## Positive-mode metabolite levels in apricot fruit at harvest and after 8 days of storage with or without sodium nitroprusside

Fruit of the apricot cultivar Chuanzhihong (Prunus armeniaca) were dipped in water or in sodium nitroprusside (SNP), a compound that releases nitric oxide, and stored at room temperature. Nitric oxide is studied as a postharvest treatment because it can slow ripening and senescence in climacteric fruit such as apricot, partly by dampening ethylene production. Fruit were sampled at harvest and after 8 days, and metabolites were measured by widely targeted LC-MS/MS in positive ion mode, with identities assigned by matching to a spectral library.

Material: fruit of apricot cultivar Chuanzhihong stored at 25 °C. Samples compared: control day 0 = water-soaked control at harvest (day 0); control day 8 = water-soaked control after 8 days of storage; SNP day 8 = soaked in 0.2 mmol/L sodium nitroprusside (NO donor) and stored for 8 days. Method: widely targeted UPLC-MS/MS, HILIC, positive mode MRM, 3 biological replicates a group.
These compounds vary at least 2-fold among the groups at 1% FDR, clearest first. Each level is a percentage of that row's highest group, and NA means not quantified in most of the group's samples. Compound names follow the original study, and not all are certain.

Cinnamic acid [control day 0 = 12, control day 8 = 100, SNP day 8 = 73]
Homoarginine [control day 0 = 13, control day 8 = 34, SNP day 8 = 100]
Epiloliolide [control day 0 = 13, control day 8 = 100, SNP day 8 = 53]
LPC 18:1 [control day 0 = 100, control day 8 = 24, SNP day 8 = 15]
Verecundin (tentative) [control day 0 = 18, control day 8 = 100, SNP day 8 = 30]
Isoleucyl-Phenylalanine [control day 0 = 15, control day 8 = 100, SNP day 8 = 78]
Pinocembrin 7-glucoside (tentative) [control day 0 = 19, control day 8 = 100, SNP day 8 = 32]
2-Hydroxypyracrenic acid (tentative) [control day 0 = 24, control day 8 = 95, SNP day 8 = 100]
Phosphocholine [control day 0 = 23, control day 8 = 65, SNP day 8 = 100]
3'-Glucosyl-6,7-dihydroxy-N-methylbenzyltetrahydroisoquinoline [control day 0 = 26, control day 8 = 100, SNP day 8 = 85]
LPC 15:1 [control day 0 = 100, control day 8 = 25, SNP day 8 = 16]
LPC 17:1 [control day 0 = 100, control day 8 = 33, SNP day 8 = 24]
Guavacoumaric acid (tentative) [control day 0 = 26, control day 8 = 100, SNP day 8 = 91]
MG 18:1 [control day 0 = 100, control day 8 = 30, SNP day 8 = 24]
Madecassic acid [control day 0 = 32, control day 8 = 100, SNP day 8 = 83]
2,3,23-Trihydroxyurs-12,19(29)-dien-28-oic acid [control day 0 = 40, control day 8 = 100, SNP day 8 = 86]
Nicotinic acid [control day 0 = 100, control day 8 = 38, SNP day 8 = 44]
Murpanidin [control day 0 = 38, control day 8 = 98, SNP day 8 = 100]
Cincholic acid [control day 0 = 40, control day 8 = 100, SNP day 8 = 79]
Sericic acid [control day 0 = 35, control day 8 = 100, SNP day 8 = 66]
10-Formyltetrahydrofolic acid [control day 0 = 100, control day 8 = 47, SNP day 8 = 40]
LPE 18:1 (tentative) [control day 0 = 100, control day 8 = 54, SNP day 8 = 36]
N-Methylphenylalanine (tentative) [control day 0 = 38, control day 8 = 81, SNP day 8 = 100]
Guanosine [control day 0 = 100, control day 8 = 72, SNP day 8 = 47]

Several lysophospholipids (LPC 18:1, LPC 15:1, LPC 17:1, LPE 18:1) and MG 18:1 are highest at harvest and fall during storage whatever the treatment. Ursane- and oleanane-type triterpenoid acids such as madecassic, sericic, cincholic and guavacoumaric acid, along with cinnamic acid, peak in stored control fruit and sit somewhat lower after SNP, while homoarginine and phosphocholine are highest in SNP-treated fruit. Names come from library matching and many are tentative.